# Pseudomonas aeruginosa PAO1 proteome under tobramycin, hydrogen peroxide and three β-lactams (rows 1–161 of 646)

PAO1 is the standard laboratory reference strain of Pseudomonas aeruginosa. Cultures in cation-adjusted Mueller-Hinton broth were exposed, each at the strain's MIC, to tobramycin or hydrogen peroxide for 2 h, or to the β-lactams aztreonam, carbenicillin or piperacillin for 4 h, with untreated cultures harvested at 2 h and 4 h as time-matched references. Hydrogen peroxide damages DNA and other macromolecules, which in P. aeruginosa can trigger the SOS response and production of phage-derived pyocins.

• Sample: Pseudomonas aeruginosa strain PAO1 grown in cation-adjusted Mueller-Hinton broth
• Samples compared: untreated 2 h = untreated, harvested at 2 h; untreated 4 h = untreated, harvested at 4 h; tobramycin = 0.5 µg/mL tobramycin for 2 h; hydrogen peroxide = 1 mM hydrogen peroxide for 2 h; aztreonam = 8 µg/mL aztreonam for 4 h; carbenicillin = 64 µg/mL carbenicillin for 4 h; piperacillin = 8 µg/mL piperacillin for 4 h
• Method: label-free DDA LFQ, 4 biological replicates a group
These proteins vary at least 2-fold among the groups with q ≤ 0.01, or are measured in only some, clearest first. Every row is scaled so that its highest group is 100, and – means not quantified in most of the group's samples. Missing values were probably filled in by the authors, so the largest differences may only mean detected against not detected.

| gene | accession | protein name | untreated 2 h | untreated 4 h | tobramycin | hydrogen peroxide | aztreonam | carbenicillin | piperacillin |
| --- | --- | --- | --- | --- | --- | --- | --- | --- | --- |
| PA0633 | G3XD38 | Phage tail protein | <1 | <1 | <1 | 100 | <1 | <1 | <1 |
| PA0620 | G3XD71 | Probable bacteriophage protein | <1 | 1 | <1 | 100 | <1 | <1 | <1 |
| PA0634 | G3XD68 | Phage tail assembly chaperone | <1 | <1 | <1 | 100 | <1 | <1 | <1 |
| PA0628 | G3XCU8 | Phage late control D family protein | <1 | <1 | <1 | 100 | <1 | <1 | <1 |
| pvdD | Q9I182 | Pyoverdine synthetase D | <1 | <1 | 36 | 100 | <1 | <1 | <1 |
| PA2402 | Q9I179 | Probable non-ribosomal peptide synthetase | <1 | 2 | 41 | 100 | <1 | <1 | <1 |
| PA0624 | G3XCX2 | Phage tail assembly protein | <1 | <1 | <1 | 100 | <1 | <1 | <1 |
| phuR | Q9HV88 | Heme/hemoglobin uptake outer membrane receptor PhuR | 3 | 2 | 44 | 100 | <1 | 1 | 1 |
| phzB1 | O69753 | Phenazine biosynthesis protein PhzB1 | 5 | <1 | 78 | 100 | <1 | <1 | <1 |
| pvdA | Q51548 | L-ornithine N(5)-monooxygenase | 4 | 1 | 49 | 100 | <1 | <1 | <1 |
| pvdH | Q9I168 | L-2,4-diaminobutyrate:2-ketoglutarate 4-aminotransferase, PvdH | 2 | 2 | 44 | 100 | 1 | 1 | 1 |
| PA0746 | Q9I5I3 | Cyclohexane-1-carbonyl-CoA dehydrogenase | 2 | 100 | 69 | 52 | 96 | 91 | 95 |
| PA4709 | Q9HV89 | Probable hemin degrading factor | <1 | <1 | 17 | 100 | <1 | <1 | <1 |
| ptrB | G3XDA6 | Repressor, PtrB | 1 | <1 | <1 | 100 | 1 | <1 | 1 |
| pvdO | Q9I185 | PvdO | 8 | <1 | 41 | 100 | 1 | 1 | 1 |
| PA0621 | G3XD08 | Phage tail assembly chaperone-like domain-containing protein | 2 | 4 | 2 | 100 | 1 | 2 | 2 |
| PA0638 | Q9I5S8 | Probable bacteriophage protein | 1 | 1 | <1 | 100 | <1 | 1 | 2 |
| pvdF | Q9I184 | phosphoribosylglycinamide formyltransferase 1 | 2 | 2 | 39 | 100 | <1 | 1 | <1 |
| PA0641 | Q9I5S5 | Probable bacteriophage protein | <1 | <1 | <1 | 100 | 1 | 2 | <1 |
| fptA | P42512 | Fe(3+)-pyochelin receptor | 11 | 4 | 44 | 100 | 3 | 3 | 3 |
| pqsB | Q9I4X2 | 2-heptyl-4(1H)-quinolone synthase subunit PqsB | 12 | 18 | 74 | 100 | <1 | 5 | 4 |
| PA0625 | G3XD83 | Phage tail tape measure protein | 1 | <1 | <1 | 100 | <1 | <1 | <1 |
| ibpA | Q9HZ98 | Heat-shock protein IbpA | 5 | 5 | 100 | 37 | 4 | 4 | 4 |
| pchB | Q51507 | Isochorismate pyruvate lyase | 15 | 3 | 31 | 100 | 2 | <1 | 1 |
| pys2 | Q06584 | Pyocin-S2 | 1 | <1 | <1 | 100 | <1 | <1 | 1 |
| PA4739 | Q9HV60 | Osmotically-inducible protein Y | 10 | <1 | 39 | 100 | 45 | 13 | 35 |
| PA2393 | Q9I187 | Probable dipeptidase | 3 | 1 | 59 | 100 | <1 | 1 | <1 |
| PA4880 | Q9HUT3 | ferroxidase | 6 | 33 | <1 | 8 | 100 | 87 | 100 |
| mcpN | Q9I055 | Methyl-accepting chemotaxis protein McpN | 10 | 67 | 75 | 100 | 3 | 2 | 5 |
| pvdP | Q9I188 | PvdP | <1 | 2 | 37 | 100 | <1 | 2 | 1 |
| PA0618 | G3XCX5 | Probable bacteriophage protein | <1 | 1 | <1 | 100 | 1 | 2 | <1 |
| pqsD | P20582 | Anthraniloyl-CoA anthraniloyltransferase | 9 | 10 | 100 | 100 | 2 | 3 | <1 |
| pchD | Q9HWG3 | Pyochelin synthase PchD | 10 | 11 | 53 | 100 | 1 | 4 | 3 |
| PA0619 | G3XD92 | Probable bacteriophage protein | 4 | 22 | 2 | 100 | 2 | 2 | 3 |
| PA0314 | Q9I6H7 | L-cysteine transporter of ABC system FliY | 100 | 3 | 68 | 73 | 59 | 34 | 64 |
| PA0629 | G3XD75 | Glycoside hydrolase family 19 protein | <1 | <1 | 3 | 100 | 1 | 2 | <1 |
| PA0636 | G3XD57 | Bacteriophage tail tape measure C-terminal domain-containing protein | 1 | <1 | 1 | 100 | <1 | 1 | 2 |
| phzS | Q9HWG9 | 5-methylphenazine-1-carboxylate 1-monooxygenase | 11 | 9 | 49 | 100 | 2 | 4 | 3 |
| PA0630 | G3XD06 | Uncharacterized protein | 3 | 2 | 5 | 100 | 2 | 2 | 2 |
| pvdL | Q9I157 | PvdL | 1 | 4 | 37 | 100 | 1 | 2 | 1 |
| PA0910 | Q9I547 | Phage neck terminator protein gp12-like domain-containing protein | 1 | <1 | <1 | 100 | <1 | <1 | <1 |
| phzG1 | G3XCV4 | Probable pyridoxamine 5'-phosphate oxidase | 3 | 4 | 39 | 100 | 2 | 2 | 4 |
| PA3332 | Q9HYR3 | Uncharacterized PhzA/B-like protein PA3332 | 1 | 6 | 36 | 100 | 3 | 4 | 3 |
| PA0648 | Q9I5R8 | Uncharacterized protein | 4 | 5 | 4 | 100 | 3 | 3 | 2 |
| ssuD | Q9HYG2 | Alkanesulfonate monooxygenase | <1 | 100 | 3 | 3 | <1 | 2 | <1 |
| pqsC | Q9I4X1 | 2-heptyl-4(1H)-quinolone synthase subunit PqsC | 12 | 12 | 77 | 100 | 1 | 2 | 2 |
| PA0392 | P25254 | Uncharacterized protein PA0392 | 83 | 63 | 6 | 8 | 100 | 84 | 95 |
| pvdE | Q9I183 | Pyoverdine biosynthesis protein PvdE | <1 | 3 | 70 | 100 | 2 | 3 | 5 |
| fumC2 | Q51404 | Fumarate hydratase class II 2 | 14 | 7 | 61 | 100 | 5 | 4 | 5 |
| dnr | G3XCW6 | Transcriptional regulator Dnr | 24 | 100 | 6 | 6 | 74 | 69 | 62 |
| PA3450 | Q9HYF6 | Probable antioxidant protein | 5 | 100 | 28 | 33 | 4 | 3 | 4 |
| PA0640 | Q9I5S6 | Probable bacteriophage protein | 3 | 4 | 5 | 100 | 3 | 3 | 3 |
| rmf | Q9HZF9 | Ribosome modulation factor | 6 | 84 | 5 | 7 | 100 | 62 | 90 |
| pvdN | G3XCY5 | PvdN | 2 | 4 | 23 | 100 | <1 | 2 | 2 |
| PA3327 | Q9HYR8 | Probable non-ribosomal peptide synthetase | 3 | 7 | 32 | 100 | 1 | 2 | 3 |
| PA0122 | Q9I710 | Hemolysin | 4 | 3 | 30 | 100 | 2 | 3 | 2 |
| PA0623 | Q9I5S9 | Probable bacteriophage protein | 2 | 8 | 1 | 100 | 2 | 3 | 2 |
| PA0637 | G3XCW1 | Phage tail protein | 2 | 2 | 4 | 100 | 3 | 6 | 2 |
| PA3446 | Q9HYG0 | NADPH-dependent FMN reductase-like domain-containing protein | 4 | 100 | 4 | 2 | 2 | 5 | 5 |
| PA0622 | G3XD39 | Probable bacteriophage protein | 1 | 5 | 1 | 100 | 1 | 2 | 1 |
| nirF | Q51480 | Protein NirF | <1 | 100 | 2 | 1 | 22 | 27 | 26 |
| PA1324 | Q9I420 | Carboxypeptidase regulatory-like domain-containing protein | 3 | 29 | 14 | 54 | 99 | 100 | 86 |
| PA0315 | Q9I6H6 | DUF4399 domain-containing protein | 100 | 2 | 42 | 75 | 45 | 20 | 42 |
| PA3712 | Q9HXS9 | Tellurite resistance TerB family protein | 5 | 45 | 77 | 100 | 79 | 64 | 76 |
| PA2604 | Q03268 | Uncharacterized protein PA2604 | 33 | 71 | 4 | 10 | 97 | 88 | 100 |
| PA4223 | Q9HWG6 | Probable ATP-binding component of ABC transporter | 8 | 9 | 52 | 100 | 4 | 7 | 7 |
| PA0587 | Q9I5V0 | UPF0229 protein PA0587 | 3 | 7 | 100 | 83 | 42 | 26 | 40 |
| ahpF | Q9I6Z2 | Alkyl hydroperoxide reductase subunit F | 19 | 16 | 17 | 100 | 17 | 16 | 17 |
| fpvB | Q9HWL3 | Second ferric pyoverdine receptor FpvB | 10 | 1 | 17 | 100 | 3 | 2 | 4 |
| PA0626 | G3XD65 | Phage tail protein | 1 | <1 | 2 | 100 | 3 | 2 | 1 |
| fpvA | P48632 | Ferripyoverdine receptor | 12 | 13 | 52 | 100 | 7 | 9 | 8 |
| phzD2/phzD1 | P0DPC1 | Phenazine biosynthesis protein PhzD2 | 5 | 3 | 22 | 100 | 2 | 6 | 3 |
| sodA | P53652 | Superoxide dismutase [Mn] | 9 | 6 | 100 | 95 | 3 | 5 | 6 |
| opmQ | Q9I189 | Pyoverdine export outer membrane protein OpmQ | 4 | 3 | 30 | 100 | 4 | 7 | 8 |
| phzM | Q9HWH2 | Phenazine-1-carboxylate N-methyltransferase | 3 | 5 | 26 | 100 | 2 | 3 | 2 |
| kdpB | P57698 | Potassium-transporting ATPase ATP-binding subunit | 41 | 23 | 23 | 28 | 95 | 100 | 99 |
| PA0616 | G3XCT9 | Uncharacterized protein | 5 | 7 | 8 | 100 | 3 | 9 | 3 |
| PA4218 | Q9HWG8 | Probable transporter | 29 | 6 | 88 | 100 | 8 | 2 | 11 |
| prpD | Q9I5E6 | 2-methylcitrate dehydratase | 4 | 5 | 45 | 100 | 2 | 3 | 6 |
| PA0848 | Q9I593 | Thioredoxin peroxidase | 3 | 9 | 5 | 100 | 6 | 8 | 7 |
| PA0617 | G3XD42 | Probable bacteriophage protein | 4 | 2 | 3 | 100 | 6 | 2 | 3 |
| clpP2 | Q9HYR9 | ATP-dependent Clp protease proteolytic subunit 2 | 20 | 17 | 68 | 100 | 9 | 13 | 9 |
| PA4571 | Q9HVL3 | Probable cytochrome c | 14 | 8 | 5 | 4 | 47 | 100 | 62 |
| PA3331 | Q9HYR4 | Cytochrome P450 | 6 | 4 | 47 | 100 | 2 | 3 | 2 |
| PA4328 | Q9HW73 | UspA domain-containing protein | 4 | 82 | 65 | 39 | 89 | 81 | 100 |
| PA3328 | Q9HYR7 | Probable FAD-dependent monooxygenase | 4 | 4 | 23 | 100 | 3 | 4 | 8 |
| PA0613 | G3XD86 | Uncharacterized protein | 4 | 7 | 4 | 100 | 3 | 6 | 2 |
| gmd | Q51366 | GDP-mannose 4,6-dehydratase | 3 | 100 | 57 | 52 | 67 | 77 | 68 |
| PA2033 | Q9I282 | FAD-binding FR-type domain-containing protein | 4 | 2 | 75 | 100 | 4 | 4 | 4 |
| PA0643 | Q9I5S3 | Uncharacterized protein | 3 | 4 | 5 | 100 | 2 | 3 | 3 |
| katB | Q59635 | Catalase | 2 | 5 | 1 | 100 | 3 | 2 | 4 |
| fruI | Q9HY55 | phosphoenolpyruvate--protein phosphotransferase | 100 | 55 | 9 | 4 | 90 | 98 | 88 |
| PA3920 | Q9HX93 | P-type Cu(2+) transporter | 8 | 11 | 64 | 100 | 5 | 6 | 6 |
| PA0388 | Q9I6A7 | DUF4426 domain-containing protein | 100 | 6 | 97 | 84 | 54 | 25 | 58 |
| sdhD | Q9I3D6 | Succinate dehydrogenase hydrophobic membrane anchor subunit | 100 | 84 | 19 | 18 | 93 | 88 | 100 |
| PA4738 | Q9HV61 | UPF0337 protein PA4738 | 37 | 5 | 46 | 100 | 53 | 21 | 40 |
| PA3268 | Q9HYX3 | Probable TonB-dependent receptor | 6 | 2 | 28 | 100 | 3 | 2 | 1 |
| ldh | Q9HYI7 | Leucine dehydrogenase | 12 | 10 | 100 | 58 | 10 | 4 | 13 |
| PA2778 | Q9I065 | Peptidase C39-like domain-containing protein | 100 | 57 | 4 | 2 | 63 | 62 | 12 |
| PA5505 | Q9HT68 | Probable TonB-dependent receptor | 100 | 7 | 62 | 91 | 40 | 24 | 44 |
| PA0615 | G3XD82 | Phage protein | 8 | 8 | 1 | 100 | 3 | 4 | 2 |
| PA3623 | P45682 | Lipoprotein NlpD/LppB homolog | 65 | 83 | 13 | 15 | 85 | 100 | 81 |
| PA0642 | Q9I5S4 | Uncharacterized protein | 2 | 21 | 4 | 100 | 4 | 5 | 5 |
| ppiA | Q59641 | Peptidyl-prolyl cis-trans isomerase A | 100 | 3 | 35 | 22 | 59 | 37 | 57 |
| PA1429 | Q9I3R5 | Probable cation-transporting P-type ATPase | 8 | 100 | 38 | 62 | 95 | 89 | 100 |
| PA3330 | Q9HYR5 | Probable short chain dehydrogenase | 4 | 9 | 47 | 100 | 2 | 5 | 2 |
| potD | Q9HY16 | Putrescine/cadaverine-binding protein | 100 | 2 | 7 | 9 | 6 | 5 | 6 |
| phuT | Q9HV90 | Heme-transport protein, PhuT | 21 | 29 | 55 | 100 | 8 | 22 | 16 |
| PA0542 | Q9I5Z4 | DUF1090 domain-containing protein | 100 | 3 | 44 | 79 | 60 | 3 | 52 |
| pyoS5 | Q9I4Y4 | Pyocin S5 | 8 | 5 | 8 | 100 | 3 | 8 | 6 |
| PA5445 | Q9HTC2 | Probable coenzyme A transferase | 100 | 26 | 54 | 12 | 3 | 4 | 11 |
| PA5440 | Q9HTC6 | Probable peptidase | 11 | 100 | 7 | 6 | 44 | 47 | 45 |
| PA5313 | Q9HTP1 | Probable pyridoxal-dependent aminotransferase | 34 | 8 | 83 | 100 | 91 | 59 | 70 |
| PA0644 | Q9I5S2 | Uncharacterized protein | 4 | 2 | 4 | 100 | 4 | 3 | 2 |
| PA4131 | Q9HWQ0 | Probable iron-sulfur protein | 5 | 100 | 4 | 6 | 3 | 4 | 3 |
| PA2034 | Q9I281 | Methyltransferase domain-containing protein | 13 | 7 | 41 | 100 | 8 | 7 | 5 |
| PA1889 | Q9I2K8 | Uncharacterized protein | 7 | 48 | 17 | 100 | 78 | 69 | 80 |
| deaD | Q9I003 | ATP-dependent RNA helicase DeaD | 74 | 26 | 99 | 100 | 27 | 28 | 27 |
| PA1857 | Q9I2N8 | DUF808 domain-containing protein | 70 | 61 | 9 | 17 | 100 | 100 | 88 |
| pigA | G3XCZ8 | Heme oxygenase PigA | 17 | 7 | 99 | 100 | 4 | 4 | 4 |
| hemN | P77915 | Oxygen-independent coproporphyrinogen III oxidase | 6 | 100 | 4 | 5 | 85 | 90 | 85 |
| lptF | Q9HXU8 | Lipotoxon F, LptF | 13 | 28 | 33 | 70 | 97 | 100 | 91 |
| PA2381 | Q9I198 | DUF1654 domain-containing protein | 3 | 100 | 5 | 7 | 8 | 25 | 19 |
| fabH | Q9HYR2 | Beta-ketoacyl-[acyl-carrier-protein] synthase III | 4 | 4 | 11 | 100 | 10 | 5 | 5 |
| PA0284 | Q9I6K6 | DUF2292 domain-containing protein | 3 | 100 | 6 | 4 | 6 | 5 | 3 |
| aotJ | G3XD47 | L-arginine-binding protein | 100 | 13 | 70 | 97 | 42 | 26 | 48 |
| PA0604 | Q9I5T4 | Probable binding protein component of ABC transporter | 100 | 7 | 31 | 58 | 8 | 5 | 4 |
| PA3922 | Q9HX91 | Uncharacterized protein PA3922 | 4 | 5 | 81 | 100 | 20 | 10 | 33 |
| recA | P08280 | Protein RecA | 34 | 28 | 44 | 100 | 37 | 36 | 37 |
| PA3611 | Q9HY15 | Secreted protein | 77 | 17 | 89 | 100 | 39 | 29 | 47 |
| exaC | Q9HX05 |  | 20 | 96 | 24 | 20 | 100 | 88 | 96 |
| rpmG | Q9HTN9 | Large ribosomal subunit protein bL33 | 100 | 58 | 19 | 24 | 57 | 53 | 56 |
| PA3329 | Q9HYR6 | Phthiocerol/phthiodiolone dimycocerosyl transferase | 4 | 5 | 13 | 100 | 3 | 4 | 4 |
| cyoA | Q9I427 | Cytochrome bo(3) ubiquinol oxidase subunit 2 | 100 | 5 | 67 | 38 | 3 | 25 | 8 |
| PA3931 | Q9HX85 | Methionine ABC transporter substrate-binding protein | 25 | 49 | 52 | 100 | 10 | 3 | 7 |
| PA2264 | Q9I1K9 | Gluconate 2-dehydrogenase subunit 3 family protein | 100 | 71 | 12 | 17 | 80 | 79 | 88 |
| PA5139 | Q9HU45 | Solute-binding protein family 3/N-terminal domain-containing protein | 100 | 3 | 18 | 33 | 7 | 4 | 15 |
| hpd | Q9I576 | 4-hydroxyphenylpyruvate dioxygenase | 37 | 79 | 23 | 25 | 100 | 89 | 91 |
| thiC | Q9HUJ2 | Phosphomethylpyrimidine synthase | 38 | 85 | 23 | 31 | 100 | 91 | 99 |
| hasR | Q9HYJ7 | Heme uptake outer membrane receptor HasR | 6 | 9 | 14 | 100 | 6 | 12 | 7 |
| PA2411 | Q9I170 | Probable thioesterase | 10 | 9 | 20 | 100 | 6 | 4 | 11 |
| pchF | Q9HWG4 | Pyochelin synthetase PchF | 16 | 25 | 70 | 100 | 9 | 11 | 6 |
| pvdJ | Q9I181 | PvdJ | 5 | 15 | 34 | 100 | 3 | 6 | 4 |
| osmE | Q9HUT7 | Osmotically inducible lipoprotein OsmE | 13 | 24 | 78 | 100 | 79 | 72 | 66 |
| PA0805 | Q9I5D3 | DUF3509 domain-containing protein | 6 | 7 | 18 | 100 | 12 | 5 | 10 |
| PA0423 | Q9I690 | UPF0312 protein PA0423 | 45 | 14 | 53 | 100 | 44 | 39 | 43 |
| PA4453 | Q9HVW4 | Toluene tolerance protein | 100 | 14 | 38 | 51 | 50 | 33 | 54 |
| PA2410 | Q9I171 | Metal ABC transporter substrate-binding protein | 12 | 4 | 22 | 100 | 7 | 11 | 8 |
| ihfB | Q51473 | Integration host factor subunit beta | 26 | 84 | 17 | 16 | 89 | 100 | 98 |
| PA1048 | Q9I4S6 | Probable outer membrane protein | 100 | 5 | 11 | 40 | 8 | 16 | 5 |
| nirQ | Q51481 | Denitrification regulatory protein NirQ | 8 | 100 | 4 | 3 | 16 | 36 | 16 |
| PA4793 | Q9HV15 | DUF4136 domain-containing protein | 4 | 19 | 65 | 100 | 30 | 26 | 10 |
| msuD | Q9I1C2 | Methanesulfonate monooxygenase | 100 | 64 | 23 | 17 | 65 | 56 | 57 |
| eco | Q9I088 | Ecotin | 52 | 11 | 65 | 100 | 41 | 30 | 35 |
| nirS | P24474 | Nitrite reductase | 6 | 100 | 24 | 19 | 31 | 52 | 46 |
| PA0605 | Q9I5T3 | Probable permease of ABC transporter | 100 | 7 | 22 | 47 | 20 | 14 | 13 |
| PA2452 | Q9I130 | Enterochelin esterase N-terminal domain-containing protein | 4 | 4 | 100 | 84 | 6 | 9 | 3 |
| fecA | Q9HXB2 | Fe(III) dicitrate transport protein FecA | 31 | 17 | 43 | 100 | 12 | 16 | 9 |
| cspA | P95459 | Major cold shock protein CspA | 100 | 37 | 82 | 87 | 31 | 22 | 29 |
| ahpC | Q9I6Z3 | Alkyl hydroperoxide reductase C | 30 | 35 | 29 | 100 | 30 | 31 | 30 |
| PA1069 | Q9I4Q5 | Tetratricopeptide repeat protein | 32 | 56 | 33 | 29 | 68 | 100 | 79 |

After hydrogen peroxide, proteins of the R/F-type pyocin gene cluster (phage tail, tape measure and assembly proteins), pyocin S2 and PtrB, a DNA-damage-induced repressor of type III secretion, are sharply elevated, consistent with a DNA-damage response. Pyoverdine synthesis enzymes (PvdA, PvdD, PvdH, PvdO, PvdP), the heme receptor PhuR and the pyochelin receptor FptA are also highest after peroxide and rise partly after tobramycin, pointing to iron-starvation signalling. The small heat-shock protein IbpA peaks after tobramycin, in line with misfolded proteins arising from mistranslation.